# Escherichia coli K-12 proteome across chronic and acute glyphosate exposure at increasing doses

Escherichia coli K-12 MG1655 was grown in minimal medium with the herbicide glyphosate, either from inoculation (chronic) or added after 4 h of growth (acute), and all cultures were harvested at 9 h alongside vehicle controls. Glyphosate mimics phosphoenolpyruvate and competitively inhibits EPSP synthase (AroA), a shikimate-pathway enzyme needed to make tryptophan, tyrosine and phenylalanine. In minimal medium the bacteria must synthesise these amino acids themselves, so blocking the pathway starves them of aromatic amino acids.

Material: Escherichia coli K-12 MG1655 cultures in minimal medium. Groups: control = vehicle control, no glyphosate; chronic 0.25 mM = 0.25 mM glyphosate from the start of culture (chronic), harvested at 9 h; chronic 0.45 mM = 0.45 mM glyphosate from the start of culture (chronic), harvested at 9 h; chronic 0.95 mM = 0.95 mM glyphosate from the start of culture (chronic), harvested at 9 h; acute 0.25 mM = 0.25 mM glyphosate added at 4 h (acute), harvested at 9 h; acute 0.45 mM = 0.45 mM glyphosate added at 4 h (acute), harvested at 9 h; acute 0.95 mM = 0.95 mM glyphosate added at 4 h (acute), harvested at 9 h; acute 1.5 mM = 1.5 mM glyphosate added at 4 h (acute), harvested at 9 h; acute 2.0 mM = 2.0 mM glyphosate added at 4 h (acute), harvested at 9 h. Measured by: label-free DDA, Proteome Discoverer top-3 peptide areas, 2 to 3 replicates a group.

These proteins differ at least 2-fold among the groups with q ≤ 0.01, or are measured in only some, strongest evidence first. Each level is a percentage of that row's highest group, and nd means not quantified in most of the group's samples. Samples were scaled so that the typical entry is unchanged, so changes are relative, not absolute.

gene	description	control	chronic 0.25 mM	chronic 0.45 mM	chronic 0.95 mM	acute 0.25 mM	acute 0.45 mM	acute 0.95 mM	acute 1.5 mM	acute 2.0 mM
maoP	Macrodomain Ori protein	61	100	71	84	88	76	73	<1	4
ybgI	GTP cyclohydrolase 1 type 2 homolog	85	87	93	81	91	100	93	38	2
tyrA	T-protein	4	6	7	38	4	7	24	72	100
pckA	Phosphoenolpyruvate carboxykinase (ATP)	48	84	87	93	100	90	78	76	4
aroF	Phospho-2-dehydro-3-deoxyheptonate aldolase, Tyr-sensitive	6	3	5	40	4	7	17	41	100
ykgM	Large ribosomal subunit protein bL31B	53	100	82	10	67	47	38	3	<1
folC	Dihydrofolate synthase/folylpolyglutamate synthase	56	59	76	100	54	67	72	92	2
yjbJ	UPF0337 protein YjbJ	90	65	58	9	99	97	66	100	7
trpC	Tryptophan biosynthesis protein TrpCF	4	7	9	55	5	6	18	71	100
rpiB	Ribose-5-phosphate isomerase B	4	9	34	74	6	8	14	26	100
trpGD	Bifunctional protein TrpGD	5	3	7	44	5	10	21	100	72
trpE	Anthranilate synthase component 1	5	5	8	54	6	8	17	36	100
pheA	Bifunctional chorismate mutase/prephenate dehydratase	12	7	9	25	9	10	16	34	100
trpB	Tryptophan synthase beta chain	9	14	16	59	12	11	23	50	100
aroH	Phospho-2-dehydro-3-deoxyheptonate aldolase, Trp-sensitive	20	12	19	34	18	24	27	56	100
gatZ	D-tagatose-1,6-bisphosphate aldolase subunit GatZ	70	100	85	83	86	90	73	61	7
sra	Stationary-phase-induced ribosome-associated protein	48	69	53	38	67	85	49	100	4
pheS	Phenylalanine--tRNA ligase alpha subunit	19	17	18	40	18	19	27	67	100
metB	Cystathionine gamma-synthase	77	76	95	100	88	88	76	15	11
yeaD	Putative glucose-6-phosphate 1-epimerase	29	14	29	67	28	94	100	53	3
acnB	Aconitate hydratase B	12	22	40	100	15	19	31	59	71
ydfZ	Putative selenoprotein YdfZ	68	82	100	43	95	91	90	40	9
yebC	Probable transcriptional regulatory protein YebC	90	89	89	77	100	81	76	38	7
ilvH	Acetolactate synthase isozyme 3 small subunit	75	82	87	78	100	94	87	18	16
deaD	ATP-dependent RNA helicase DeaD	23	22	47	100	17	19	42	89	81
btuE	Thioredoxin/glutathione peroxidase BtuE	53	89	70	100	81	69	87	13	24
yejK	Nucleoid-associated protein YejK	59	30	67	81	68	95	100	98	12
aceA	Isocitrate lyase	21	27	34	100	19	20	32	37	56
sthA	Soluble pyridine nucleotide transhydrogenase	21	nd	52	86	23	38	65	98	100
pdxH	Pyridoxine/pyridoxamine 5'-phosphate oxidase	31	30	38	45	26	36	8	99	100
trpA	Tryptophan synthase alpha chain	15	17	27	100	22	16	39	48	92
copA	Copper-exporting P-type ATPase	100	78	84	47	97	96	66	15	34
mak	Fructokinase	34	9	25	56	20	100	86	86	nd
btsT	Pyruvate/proton symporter BtsT	100	78	50	20	83	63	39	69	33
mdtE	Multidrug resistance protein MdtE	72	100	62	51	76	61	48	27	19
yggL	Uncharacterized protein YggL	100	99	83	62	94	91	93	11	15
katE	Catalase HPII	21	44	65	59	24	41	74	100	62
mdh	Malate dehydrogenase	22	40	59	100	29	30	57	80	84
cysI	Sulfite reductase [NADPH] hemoprotein beta-component	38	22	64	88	41	73	90	100	78
leuC	3-isopropylmalate dehydratase large subunit	33	35	33	78	33	32	23	49	100
hisI	Histidine biosynthesis bifunctional protein HisIE	66	92	74	100	85	61	59	23	36
cfa	Cyclopropane-fatty-acyl-phospholipid synthase	70	96	100	44	53	45	43	38	24
modA	Molybdate-binding protein ModA	28	27	25	14	36	59	100	25	40
feoB	Fe(2+) transporter FeoB	33	27	85	100	34	56	81	75	97
leuB	3-isopropylmalate dehydrogenase	38	33	23	38	33	35	30	81	100
entC	Isochorismate synthase EntC	26	19	37	48	29	26	32	22	100
livK	Leucine-specific-binding protein	76	100	77	82	91	69	83	63	16
yqjH	NADPH-dependent ferric-chelate reductase	28	21	58	79	64	63	100	88	nd
map	Methionine aminopeptidase	77	75	97	100	94	94	88	23	21
greA	Transcription elongation factor GreA	93	100	94	77	92	82	74	56	24
can	Carbonic anhydrase 2	28	40	54	79	31	41	56	100	74
skp	Chaperone protein Skp	76	100	70	83	86	69	64	17	20
hisH	Imidazole glycerol phosphate synthase subunit HisH	56	74	82	97	100	94	86	85	17
bamC	Outer membrane protein assembly factor BamC	72	100	68	72	84	70	56	53	16
rmf	Ribosome modulation factor	63	65	62	28	51	63	50	100	60
yheO	Uncharacterized protein YheO	29	40	56	86	33	32	46	100	83
wzzB	Chain length determinant protein	31	18	46	100	39	45	55	69	92
polA	DNA polymerase I	66	70	89	92	93	90	100	89	24
glk	Glucokinase	74	43	80	100	72	77	69	20	25
zwf	Glucose-6-phosphate 1-dehydrogenase	100	69	77	60	99	91	79	25	39
yfcZ	UPF0381 protein YfcZ	57	54	73	40	97	100	99	60	29
crr	PTS system glucose-specific EIIA component	86	100	75	90	75	64	64	29	61
rlmI	Ribosomal RNA large subunit methyltransferase I	42	36	44	62	35	49	56	99	100
rapA	RNA polymerase-associated protein RapA	58	21	49	69	34	100	77	63	nd
trhP	tRNA hydroxylation protein P	41	21	43	61	34	61	75	76	100
ydcL	Uncharacterized lipoprotein YdcL	96	90	86	100	95	93	87	91	32
icd	Isocitrate dehydrogenase [NADP]	35	54	65	100	42	40	53	47	30
kgtP	Alpha-ketoglutarate permease	30	27	57	82	25	34	52	40	100
ilvC	Ketol-acid reductoisomerase (NADP(+))	67	100	67	46	77	59	54	36	30
bamB	Outer membrane protein assembly factor BamB	74	100	65	53	65	60	54	60	30
manZ	PTS system mannose-specific EIID component	100	100	79	60	93	75	58	53	34
acnA	Aconitate hydratase A	36	47	68	100	41	48	64	100	68
hslU	ATP-dependent protease ATPase subunit HslU	87	100	72	44	86	86	73	33	37
glgA	Glycogen synthase	86	100	100	42	100	86	70	61	38
dadA	D-amino acid dehydrogenase	72	100	75	32	65	93	70	86	67
asnA	Aspartate--ammonia ligase	41	70	83	84	50	74	93	100	58
murD	UDP-N-acetylmuramoylalanine--D-glutamate ligase	42	34	30	30	46	38	37	33	100
aceB	Malate synthase A	52	51	43	100	34	39	58	72	98
gadB	Glutamate decarboxylase beta	77	100	68	36	71	71	59	68	32
rpsS	Small ribosomal subunit protein uS19	43	49	41	36	46	37	41	93	100
nrdE	Ribonucleoside-diphosphate reductase 2 subunit alpha	99	79	91	70	100	72	74	48	34
hflX	GTPase HflX	82	100	76	61	97	66	57	50	40
lpdA	Dihydrolipoyl dehydrogenase	86	88	100	96	91	88	72	45	38
cysN	Sulfate adenylyltransferase subunit 1	34	43	100	87	42	54	79	67	80
uvrA	UvrABC system protein A	43	45	41	58	39	44	53	80	100
katG	Catalase-peroxidase	50	36	49	65	35	60	72	100	84
pepN	Aminopeptidase N	94	94	94	78	100	92	94	60	40
udp	Uridine phosphorylase	50	55	96	77	43	73	91	100	52
sucA	2-oxoglutarate dehydrogenase E1 component	44	44	58	80	41	44	56	76	100
thrS	Threonine--tRNA ligase	94	80	87	86	100	84	82	44	53
rpiR	HTH-type transcriptional regulator RpiR	80	100	66	46	90	60	56	nd	nd
atpC	ATP synthase epsilon chain	71	100	82	99	100	66	59	46	50
deoB	Phosphopentomutase	100	75	69	49	100	99	86	66	86

The enzymes leading into and out of chorismate, including AroF, AroH, TyrA, PheA and the Trp operon products TrpE, TrpGD, TrpC, TrpB and TrpA, climb with dose and are highest at 0.95 mM chronic and the top acute doses. This pattern is consistent with the cells relieving feedback repression as aromatic amino acids run short. A separate group of proteins, among them MaoP, PckA, FolC and GatZ, falls sharply at the top acute doses (MaoP already at 1.5 mM, the others at 2.0 mM). Fewer proteins were quantified at these doses and growth is likely strongly inhibited, so those drops should be read with care.